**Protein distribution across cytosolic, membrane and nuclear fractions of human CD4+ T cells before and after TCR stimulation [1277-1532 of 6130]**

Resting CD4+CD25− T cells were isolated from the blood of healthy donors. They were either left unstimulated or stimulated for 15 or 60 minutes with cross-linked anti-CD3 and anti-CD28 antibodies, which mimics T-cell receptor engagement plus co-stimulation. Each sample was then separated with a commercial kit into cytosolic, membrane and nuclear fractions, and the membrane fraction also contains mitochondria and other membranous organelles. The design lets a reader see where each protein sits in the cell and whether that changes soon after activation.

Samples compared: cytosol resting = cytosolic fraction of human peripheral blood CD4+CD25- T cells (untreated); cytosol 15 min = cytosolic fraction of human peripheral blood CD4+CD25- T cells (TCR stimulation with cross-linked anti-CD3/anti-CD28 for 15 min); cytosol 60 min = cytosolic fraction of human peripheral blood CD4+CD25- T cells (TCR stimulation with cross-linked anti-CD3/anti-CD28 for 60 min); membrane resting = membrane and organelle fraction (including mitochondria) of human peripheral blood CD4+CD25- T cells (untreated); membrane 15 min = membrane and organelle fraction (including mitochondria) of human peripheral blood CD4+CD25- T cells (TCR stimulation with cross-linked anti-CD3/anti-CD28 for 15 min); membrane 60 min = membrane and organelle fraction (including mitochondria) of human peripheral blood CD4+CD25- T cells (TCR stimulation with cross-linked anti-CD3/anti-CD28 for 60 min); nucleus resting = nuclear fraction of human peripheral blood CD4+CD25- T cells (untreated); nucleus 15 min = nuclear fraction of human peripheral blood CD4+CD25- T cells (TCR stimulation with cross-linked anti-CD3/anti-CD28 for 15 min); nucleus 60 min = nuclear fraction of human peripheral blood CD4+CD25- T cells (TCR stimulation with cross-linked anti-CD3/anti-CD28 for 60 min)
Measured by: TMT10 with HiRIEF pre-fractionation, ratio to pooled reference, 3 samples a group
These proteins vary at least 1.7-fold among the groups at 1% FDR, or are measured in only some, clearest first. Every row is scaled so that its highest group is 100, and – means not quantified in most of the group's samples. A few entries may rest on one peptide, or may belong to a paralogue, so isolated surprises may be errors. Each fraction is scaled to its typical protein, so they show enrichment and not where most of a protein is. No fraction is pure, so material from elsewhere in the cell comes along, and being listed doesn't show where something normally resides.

gene	protein	cytosol resting	cytosol 15 min	cytosol 60 min	membrane resting	membrane 15 min	membrane 60 min	nucleus resting	nucleus 15 min	nucleus 60 min
COQ9	Ubiquinone biosynthesis protein COQ9, mitochondrial	17	17	16	90	81	100	39	43	27
ALDOC	Fructose-bisphosphate aldolase C	100	100	97	28	29	24	24	21	26
PFKM	ATP-dependent 6-phosphofructokinase, muscle type	98	100	100	26	25	20	20	19	25
TIMM22	Mitochondrial import inner membrane translocase subunit Tim22	11	13	13	82	90	100	42	53	49
THEM6	Protein THEM6	15	19	17	87	83	100	45	46	42
CNN2	calponin 2	94	100	97	32	31	28	22	24	27
RABGEF1	Rab5 GDP/GTP exchange factor	95	100	94	35	35	31	23	20	21
POLR2L	DNA-directed RNA polymerases I, II, and III subunit RPABC5	22	20	21	17	16	16	82	59	100
STRAP	Serine-threonine kinase receptor-associated protein	100	100	99	38	39	34	24	25	27
MIA2	Melanoma inhibitory activity protein 2	20	21	21	85	87	100	51	49	46
LPCAT1	Lysophosphatidylcholine acyltransferase 1	20	19	19	91	89	100	43	46	39
RRP9	U3 small nucleolar RNA-interacting protein 2	14	12	15	19	19	19	64	67	100
GIMAP6	GTPase IMAP family member 6	83	90	100	30	28	29	17	21	16
GART	Trifunctional purine biosynthetic protein adenosine-3	95	100	94	25	26	20	23	21	27
GLIPR1	Glioma pathogenesis-related protein 1	15	14	19	87	80	100	46	40	35
TLN1	Talin-1	100	99	99	28	29	23	27	26	32
CAPN7	Calpain-7	100	96	99	27	25	20	22	20	21
C2orf42	Uncharacterized protein C2orf42	10	11	10	13	13	15	76	76	100
FDPS	Farnesyl pyrophosphate synthase	94	100	94	26	26	21	21	20	21
SUCLG1	Succinate--CoA ligase [ADP/GDP-forming] subunit alpha, mitochondrial	18	18	16	94	89	100	33	34	24
PFKP	ATP-dependent 6-phosphofructokinase, platelet type	98	96	100	31	28	23	23	23	28
XPOT	Exportin-T	94	100	96	26	25	19	15	20	21
HMOX2	heme oxygenase 2	18	18	19	89	91	100	37	41	27
ATP2A3	Sarcoplasmic/endoplasmic reticulum calcium ATPase 3	19	20	19	94	94	100	40	44	30
TCEB3	transcription elongation factor B subunit 3	19	19	17	33	33	36	78	74	100
LIMA1	LIM domain and actin-binding protein 1	12	12	12	21	21	20	65	70	100
CAB39	Calcium-binding protein 39	98	98	100	30	29	24	27	27	35
CASP8	Caspase-8	77	76	100	26	20	16	10	13	13
ORC5	Origin recognition complex subunit 5	16	16	17	24	25	26	75	64	100
MED24	Mediator of RNA polymerase II transcription subunit 24	18	20	21	43	42	48	100	76	100
NBDY	Negative regulator of P-body association	98	93	100	28	28	21	26	18	30
HCFC2	Host cell factor 2	14	17	15	12	14	10	69	51	100
BRD3	Bromodomain-containing protein 3	14	17	17	35	35	42	97	93	100
GPAT4	Glycerol-3-phosphate acyltransferase 4	23	22	21	87	85	100	37	40	33
ZBTB17	Zinc finger and BTB domain-containing protein 17	9	9	10	14	14	15	71	76	100
FARSB	Phenylalanine--tRNA ligase beta subunit	100	100	96	31	31	26	25	23	33
MORC3	MORC family CW-type zinc finger protein 3	21	21	23	52	52	60	95	88	100
EML4	echinoderm microtubule associated protein like 4	93	97	100	36	34	34	19	20	27
STAT5B	Signal transducer and activator of transcription 5B	95	97	100	23	22	20	18	18	23
FNDC3A	Fibronectin type-III domain-containing protein 3A	15	19	18	100	86	100	42	45	40
ATXN3	ataxin 3	95	100	98	26	25	21	17	20	17
TMEM186	Transmembrane protein 186	17	13	15	91	83	100	37	39	29
ATG16L1	Autophagy-related protein 16-1	98	100	99	36	34	29	24	25	25
CSTF2T	Cleavage stimulation factor subunit 2 tau variant	15	16	17	26	27	28	89	92	100
PDHX	pyruvate dehydrogenase complex component X	21	20	22	89	81	100	50	45	38
ENOPH1	Enolase-phosphatase E1	94	94	100	23	25	17	18	18	22
KTN1	Kinectin	21	21	21	92	94	100	62	58	53
RP2	Protein XRP2	22	22	24	93	88	100	39	37	32
NDUFA3	NADH dehydrogenase [ubiquinone] 1 alpha subcomplex subunit 3	13	14	15	100	69	89	40	42	31
FERMT3	Fermitin family homolog 3	95	98	100	30	30	24	25	26	30
NPEPPS	aminopeptidase puromycin sensitive	97	91	100	29	30	25	23	23	30
PSMD4	26S proteasome non-ATPase regulatory subunit 4	95	100	93	42	44	40	15	21	13
RABGAP1	Rab GTPase-activating protein 1	95	100	96	28	28	21	23	21	28
YEATS2	YEATS domain-containing protein 2	12	12	11	16	18	19	67	58	100
CAND1	Cullin-associated NEDD8-dissociated protein 1	98	100	98	35	35	32	25	23	27
DPYD	Dihydropyrimidine dehydrogenase [NADP(+)]	98	99	100	25	24	20	24	25	28
SERPINB8	Serpin B8	96	97	100	28	26	22	17	21	27
LYSMD2	LysM and putative peptidoglycan-binding domain-containing protein 2	99	93	100	33	33	28	21	21	24
BRD9	Bromodomain-containing protein 9	16	16	16	32	34	37	90	74	100
SLC30A9	Proton-coupled zinc antiporter SLC30A9, mitochondrial	17	16	16	92	85	100	43	47	41
CPNE1	copine 1	92	91	100	24	25	19	21	20	27
DPP3	Dipeptidyl peptidase 3	98	100	92	27	27	21	19	20	24
KCNA3	Potassium voltage-gated channel subfamily A member 3	19	19	20	82	75	100	33	39	28
EPRS1	Bifunctional glutamate/proline--tRNA ligase	100	100	100	32	32	27	26	25	31
OGDH	2-oxoglutarate dehydrogenase complex component E1	11	14	16	79	87	100	28	26	14
PARP4	Protein mono-ADP-ribosyltransferase PARP4	98	99	100	33	32	26	26	25	32
SCO1	SCO1 cytochrome c oxidase assembly protein	21	18	18	81	78	100	41	44	40
MTREX	Exosome RNA helicase MTR4	19	19	21	44	44	49	87	75	100
GCHFR	GTP cyclohydrolase 1 feedback regulatory protein	97	95	100	22	21	17	14	13	19
TOMM40	Mitochondrial import receptor subunit TOM40 homolog	17	17	15	90	86	100	34	37	29
GSS	glutathione synthetase	100	100	94	29	30	24	27	24	33
NT5DC1	5'-nucleotidase domain-containing protein 1	100	96	100	29	29	24	21	22	23
PECR	Peroxisomal trans-2-enoyl-CoA reductase	16	15	16	63	62	71	74	87	100
GBP4	Guanylate-binding protein 4	93	89	100	29	30	24	23	25	25
MAPK1	Mitogen-activated protein kinase 1	97	99	100	31	31	26	23	23	25
USP24	Ubiquitin carboxyl-terminal hydrolase 24	100	98	100	31	30	26	25	23	29
HOPX	Homeodomain-only protein	100	95	86	22	22	18	14	19	21
SGPL1	Sphingosine-1-phosphate lyase 1	20	20	22	91	85	100	81	77	95
PTPN7	Tyrosine-protein phosphatase non-receptor type 7	100	97	97	29	31	22	21	22	21
APEH	Acylamino-acid-releasing enzyme	97	98	100	28	29	22	31	28	38
YARS1	Tyrosine--tRNA ligase, cytoplasmic	99	100	97	32	32	27	25	25	31
TECR	Very-long-chain enoyl-CoA reductase	18	17	19	94	86	100	48	49	47
BNIP1	Vesicle transport protein SEC20	18	16	17	85	93	100	34	38	27
ZZEF1	Zinc finger ZZ-type and EF-hand domain-containing protein 1	100	100	97	29	29	24	25	24	29
PTPMT1	Phosphatidylglycerophosphatase and protein-tyrosine phosphatase 1	19	17	20	94	98	100	47	46	44
INTS6L	Integrator complex subunit 6-like	19	19	22	15	20	16	78	67	100
SRRM2	Serine/arginine repetitive matrix protein 2	20	23	22	83	77	89	95	86	100
NDUFS5	NADH dehydrogenase [ubiquinone] iron-sulfur protein 5	11	13	15	100	78	98	45	39	30
HLA-DRA	HLA class II histocompatibility antigen, DR alpha chain	20	23	24	87	91	100	36	41	27
SMPD4	Sphingomyelin phosphodiesterase 4	21	20	21	59	55	60	96	78	100
MYL1	Myosin light chain 1/3, skeletal muscle isoform	100	96	100	29	27	24	18	18	26
STX18	syntaxin 18	26	24	22	87	82	100	40	42	35
TIMM50	Mitochondrial import inner membrane translocase subunit TIM50	20	20	22	90	86	100	41	43	34
MRPL34	Large ribosomal subunit protein bL34m	7	7	8	86	89	100	32	40	21
BROX	BRO1 domain-containing protein BROX	95	92	100	26	26	21	22	22	25
SAMD1	sterile alpha motif domain containing 1	15	15	16	18	18	18	71	65	100
MTIF2	Translation initiation factor IF-2, mitochondrial	15	15	15	100	100	100	39	39	25
SEC11A	SEC11 homolog A, signal peptidase complex subunit	22	20	22	91	87	100	42	47	40
SH2D1A	SH2 domain-containing protein 1A	95	100	93	43	42	39	22	25	18
SPCS1	signal peptidase complex subunit 1	13	13	14	90	98	100	26	32	13
IARS1	Isoleucine--tRNA ligase, cytoplasmic	98	97	100	32	31	27	25	25	27
GAPVD1	GTPase-activating protein and VPS9 domain-containing protein 1	96	100	100	28	27	23	22	22	30
NDUFAF4	NADH dehydrogenase [ubiquinone] 1 alpha subcomplex assembly factor 4	19	21	20	89	89	100	42	39	28
MTFMT	Methionyl-tRNA formyltransferase, mitochondrial	17	23	24	90	86	100	66	64	72
GTF3C2	General transcription factor 3C polypeptide 2	18	19	19	23	24	25	67	60	100
GLRX5	Glutaredoxin-related protein 5, mitochondrial	16	16	16	90	95	100	34	34	20
PTGES3	Prostaglandin E synthase 3	99	100	98	41	43	34	21	22	21
CPNE3	Copine-3	100	91	97	29	30	24	25	21	24
PKN1	Serine/threonine-protein kinase N1	98	100	98	27	25	22	19	21	21
NDUFA6	NADH:ubiquinone oxidoreductase subunit A6	17	16	17	82	91	100	41	37	32
HACD4	Very-long-chain (3R)-3-hydroxyacyl-CoA dehydratase 4	8	8	8	95	79	100	27	26	13
SH3BGRL3	SH3 domain-binding glutamic acid-rich-like protein 3	98	99	100	27	28	20	25	23	32
PRKCA	Protein kinase C alpha type	97	100	99	24	25	22	25	24	32
PIGK	GPI-anchor transamidase	19	22	22	95	88	100	38	37	29
GPR89A	Golgi pH regulator A	17	17	18	87	86	100	38	39	35
PDPR	Pyruvate dehydrogenase phosphatase regulatory subunit, mitochondrial	23	21	22	98	85	100	40	42	36
PTMA	prothymosin, alpha	100	99	94	31	33	29	22	21	23
HM13	Signal peptide peptidase	13	12	13	89	90	100	34	36	21
HOOK3	Protein Hook homolog 3	98	100	99	38	37	33	25	25	25
MED1	Mediator of RNA polymerase II transcription subunit 1	17	17	17	45	44	49	83	88	100
ETV6	Transcription factor ETV6	18	17	16	17	19	19	90	86	100
CFL1	Cofilin-1	98	100	91	28	28	23	22	24	26
STMN1	Stathmin	99	100	99	28	27	22	21	18	26
NOL7	U3 small nucleolar RNA-associated protein NOL7	17	16	18	25	27	27	83	66	100
USE1	Vesicle transport protein USE1	16	16	16	87	85	100	37	36	27
CDC42SE1	CDC42 small effector protein 1	18	19	20	99	95	100	33	32	24
IL16	Pro-interleukin-16	99	100	98	40	37	33	26	25	29
BIN1	Myc box-dependent-interacting protein 1	95	100	100	29	28	23	23	21	26
GGA3	ADP-ribosylation factor-binding protein GGA3	97	100	98	35	34	31	21	20	23
TACC3	Transforming acidic coiled-coil-containing protein 3	99	100	98	30	28	23	19	19	19
HBP1	HMG box-containing protein 1	20	19	19	47	46	49	91	86	100
MRPL9	Large ribosomal subunit protein bL9m	17	24	21	93	94	100	41	47	35
DDT	D-dopachrome decarboxylase	90	100	97	27	25	21	19	20	24
PAG1	Phosphoprotein associated with glycosphingolipid-enriched microdomains 1	24	24	23	89	90	100	41	39	29
SF3B2	Splicing factor 3B subunit 2	21	21	21	44	46	48	92	83	100
TKFC	Triokinase/FMN cyclase	99	100	96	21	24	17	17	19	28
ACAP1	Arf-GAP with coiled-coil, ANK repeat and PH domain-containing protein 1	100	98	96	34	32	28	24	25	29
GNPAT	Dihydroxyacetone phosphate acyltransferase	16	16	17	96	91	100	38	42	37
MIF4GD	MIF4G domain containing	100	96	96	30	29	24	19	24	22
ERMP1	Endoplasmic reticulum metallopeptidase 1	19	19	17	90	82	100	38	42	41
CARD16	caspase recruitment domain family member 16	97	100	96	21	22	16	20	21	22
PAXIP1	PAX interacting protein 1	19	19	21	27	29	30	87	76	100
CRIP1	Cysteine-rich protein 1	97	96	100	25	28	20	25	23	25
N4BP1	NEDD4-binding protein 1	96	100	82	32	31	25	29	27	32
STAT4	Signal transducer and activator of transcription 4	98	96	100	34	33	30	23	22	28
CTPS1	CTP synthase 1	93	100	94	23	23	18	19	16	24
EVL	Ena/VASP-like protein	99	99	100	32	31	28	20	21	20
ACAA1	3-ketoacyl-CoA thiolase, peroxisomal	15	15	17	100	97	97	33	35	25
SIPA1L1	Signal-induced proliferation-associated 1-like protein 1	20	19	15	22	24	22	71	74	100
CYB5R3	cytochrome b5 reductase 3	18	19	19	96	80	100	43	47	38
GBP2	Guanylate-binding protein 2	96	94	100	25	26	21	16	19	22
IPO4	Importin-4	97	99	100	24	23	17	24	21	25
EIF3L	Eukaryotic translation initiation factor 3 subunit L	100	99	99	29	30	25	24	24	28
THOC3	THO complex subunit 3	22	22	22	15	16	15	89	74	100
TMA16	Translation machinery-associated protein 16	16	18	18	19	17	18	77	73	100
TRAPPC12	Trafficking protein particle complex subunit 12	96	100	96	38	36	32	20	23	27
PTPRC	Receptor-type tyrosine-protein phosphatase C	23	23	24	100	93	98	42	42	36
SF3A3	Splicing factor 3A subunit 3	19	19	20	40	41	44	80	78	100
NDRG3	Protein NDRG3	100	97	97	32	31	30	21	18	26
AGPS	Alkyldihydroxyacetonephosphate synthase, peroxisomal	22	23	24	98	93	100	42	45	36
CXXC1	CXXC-type zinc finger protein 1	18	19	19	42	46	52	76	82	100
FAH	fumarylacetoacetate hydrolase (fumarylacetoacetase)	99	94	100	28	26	21	15	16	15
UBXN4	UBX domain-containing protein 4	19	20	19	93	92	100	34	38	28
PSMF1	proteasome inhibitor subunit 1	100	94	99	27	27	24	20	16	25
GFM1	Elongation factor G, mitochondrial	20	22	21	99	100	98	41	43	33
CDK12	Cyclin-dependent kinase 12	15	15	15	70	65	74	86	87	100
PSMD9	26S proteasome non-ATPase regulatory subunit 9	99	100	94	31	32	26	22	22	23
AFF1	AF4/FMR2 family member 1	15	15	18	32	33	34	68	67	100
CISD2	CDGSH iron-sulfur domain-containing protein 2	21	21	21	93	92	100	46	50	43
PSAT1	Phosphoserine aminotransferase	93	100	99	27	27	21	19	23	26
PLCL1	Inactive phospholipase C-like protein 1	98	100	96	29	28	25	21	21	23
ZNF687	Zinc finger protein 687	17	20	18	25	22	28	88	80	100
CLK4	Dual specificity protein kinase CLK4	13	11	11	18	25	23	82	64	100
C5orf24	UPF0461 protein C5orf24	14	12	13	10	13	13	87	78	100
IKBKE	Inhibitor of nuclear factor kappa-B kinase subunit epsilon	96	100	95	35	34	33	25	24	26
DDB2	DNA damage-binding protein 2	12	12	12	13	15	15	100	74	80
CWC25	Pre-mRNA-splicing factor CWC25 homolog	12	11	13	21	20	19	59	77	100
TMEM65	Transmembrane protein 65	20	18	19	88	83	100	37	39	32
VWA8	von Willebrand factor A domain-containing protein 8	21	21	22	89	90	100	51	54	49
TBCA	tubulin folding cofactor A	99	100	95	32	31	26	22	24	27
ROCK2	Rho-associated protein kinase 2	100	99	100	30	30	24	24	23	30
ANKH	Mineralization regulator ANKH	13	13	16	92	96	100	57	57	46
CDK2	Cyclin-dependent kinase 2	94	100	94	30	31	27	20	21	26
PHACTR2	phosphatase and actin regulator 2	100	96	98	28	28	23	16	21	23
SCRN3	Secernin-3	97	100	91	25	25	18	20	19	23
MED17	Mediator of RNA polymerase II transcription subunit 17	18	16	19	48	47	54	89	81	100
EEF1A1	Elongation factor 1-alpha 1	95	100	87	29	28	23	16	20	25
EHD1	EH domain-containing protein 1	100	97	97	33	31	26	24	23	25
NHLRC2	NHL repeat-containing protein 2	99	92	100	29	30	24	32	31	36
MED10	Mediator of RNA polymerase II transcription subunit 10	14	14	14	45	42	45	81	92	100
ACSL4	Long-chain-fatty-acid--CoA ligase 4	18	21	20	89	97	100	42	41	35
PAFAH1B1	Platelet-activating factor acetylhydrolase IB subunit beta	98	97	100	32	31	26	27	27	30
MYH14	Myosin-14	98	92	100	24	24	18	18	16	22
LMAN2	Vesicular integral-membrane protein VIP36	24	25	25	100	93	98	46	46	40
GIMAP7	GTPase IMAP family member 7	100	98	98	28	28	22	17	19	18
ENSP00000386951.2		18	18	18	23	24	24	88	73	100
HSD17B4	hydroxysteroid 17-beta dehydrogenase 4	20	22	21	91	87	100	37	41	36
SF3A2	Splicing factor 3A subunit 2	18	19	18	39	39	40	93	75	100
VPS26A	Vacuolar protein sorting-associated protein 26A	94	91	100	37	36	33	25	21	27
IST1	IST1 homolog	98	100	97	29	28	25	26	24	30
FCHSD1	F-BAR and double SH3 domains protein 1	94	92	100	24	29	23	26	21	30
RDH13	Retinol dehydrogenase 13	18	19	17	92	94	100	42	46	38
TAF9	Transcription initiation factor TFIID subunit 9	13	14	13	19	18	20	87	100	99
ORC2	Origin recognition complex subunit 2	22	21	20	32	36	34	86	78	100
NRF1	Nuclear respiratory factor 1	22	18	20	20	20	20	85	84	100
CDV3	Protein CDV3 homolog	100	99	100	28	29	21	18	22	24
TPMT	Thiopurine S-methyltransferase	92	100	99	24	26	20	21	23	24
NIBAN1	Protein Niban 1	98	100	95	30	27	23	21	23	29
ATP1A1	Sodium/potassium-transporting ATPase subunit alpha-1	25	25	27	92	86	100	49	51	46
RPS9	Small ribosomal subunit protein uS4	95	100	92	28	28	24	25	25	30
PGLS	6-phosphogluconolactonase	96	100	98	25	23	19	26	22	27
ARHGAP25	Rho GTPase-activating protein 25	95	96	100	39	38	31	25	25	29
CCT8	T-complex protein 1 subunit theta	97	100	98	38	38	33	27	26	31
CPSF7	Cleavage and polyadenylation specificity factor subunit 7	18	18	17	49	49	53	80	69	100
SMS	Spermine synthase	95	100	99	24	23	19	17	17	19
GEMIN5	Gem-associated protein 5	94	95	100	32	32	29	25	25	27
SF3B3	Splicing factor 3B subunit 3	21	20	21	41	41	45	79	76	100
EIF4A1	Eukaryotic initiation factor 4A-I	95	100	89	25	25	20	24	23	29
GALNT1	Polypeptide N-acetylgalactosaminyltransferase 1	24	24	23	98	93	100	49	47	35
PRKAG1	5'-AMP-activated protein kinase subunit gamma-1	96	98	100	31	31	28	19	22	24
NT5C2	Cytosolic purine 5'-nucleotidase	97	97	100	26	22	17	18	20	20
CYC1	Cytochrome c1, heme protein, mitochondrial	23	23	23	97	87	100	41	40	31
TTF1	Transcription termination factor 1	9	9	10	12	12	12	83	69	100
FNTA	farnesyltransferase, CAAX box, alpha	84	93	100	27	25	23	14	14	15
MTA2	Metastasis-associated protein MTA2	18	17	17	29	28	30	74	81	100
POLR2E	polymerase (RNA) II subunit E	18	20	19	22	22	23	73	79	100
MPHOSPH10	U3 small nucleolar ribonucleoprotein protein MPP10	19	17	21	27	28	27	84	70	100
GMFB	Glia maturation factor beta	100	96	100	23	24	18	19	17	20
DYNC1H1	Cytoplasmic dynein 1 heavy chain 1	100	99	100	28	28	23	32	29	39
RIMOC1	RAB7A-interacting MON1-CCZ1 complex subunit 1	96	100	93	21	19	15	17	17	18
AAK1	AP2-associated protein kinase 1	100	100	97	36	34	30	26	23	28
TRADD	Tumor necrosis factor receptor type 1-associated DEATH domain protein	95	100	97	27	26	22	24	23	27
ATXN7L3B	Ataxin-7-like protein 3B	100	96	98	26	28	24	31	28	34
IRAK4	Interleukin-1 receptor-associated kinase 4	97	100	97	28	29	23	22	20	22
COX6B1	cytochrome c oxidase subunit 6B1	23	24	24	100	92	97	44	45	36
AK3	GTP:AMP phosphotransferase AK3, mitochondrial	24	23	24	100	93	98	41	42	33
MBIP	MAP3K12 binding inhibitory protein 1	17	16	15	13	15	16	76	90	100
OGG1	N-glycosylase/DNA lyase	17	20	17	21	18	21	74	81	100
MIPEP	Mitochondrial intermediate peptidase	13	13	13	85	77	100	31	36	24
UBE2F	NEDD8-conjugating enzyme UBE2F	100	93	99	30	32	27	18	19	22
TCF7	Transcription factor 7	14	13	15	21	22	23	71	75	100
DHX34	Probable ATP-dependent RNA helicase DHX34	15	15	15	22	21	21	87	64	100
MOSPD2	Motile sperm domain-containing protein 2	19	21	22	87	89	100	37	41	28
ZFAND1	AN1-type zinc finger protein 1	98	99	100	24	23	19	17	22	28
ALDH18A1	Delta-1-pyrroline-5-carboxylate synthase	25	25	24	94	88	100	41	43	32
HADH	Hydroxyacyl-coenzyme A dehydrogenase, mitochondrial	22	22	21	100	90	97	36	39	33
BNIP2	BCL2/adenovirus E1B 19kDa interacting protein 2	97	98	100	31	30	23	16	20	18
UQCC1	Ubiquinol-cytochrome c reductase complex assembly factor 1	18	17	15	94	77	100	43	42	36
UQCC2	ubiquinol-cytochrome c reductase complex assembly factor 2	14	16	16	97	83	100	43	46	42
ENSP00000447000.1		17	18	18	40	39	43	96	91	100
PRKCQ	Protein kinase C theta type	98	100	90	30	32	40	21	22	22
ITPR3	Inositol 1,4,5-trisphosphate-gated calcium channel ITPR3	20	21	22	89	88	100	48	48	42
THOP1	Thimet oligopeptidase	98	100	99	31	33	27	25	24	31
LHPP	Phospholysine phosphohistidine inorganic pyrophosphate phosphatase	100	100	97	31	31	26	19	19	22
GFUS	GDP-L-fucose synthase	100	99	100	27	29	22	22	19	23
CEBPB	CCAAT/enhancer-binding protein beta	18	13	12	11	13	11	90	78	100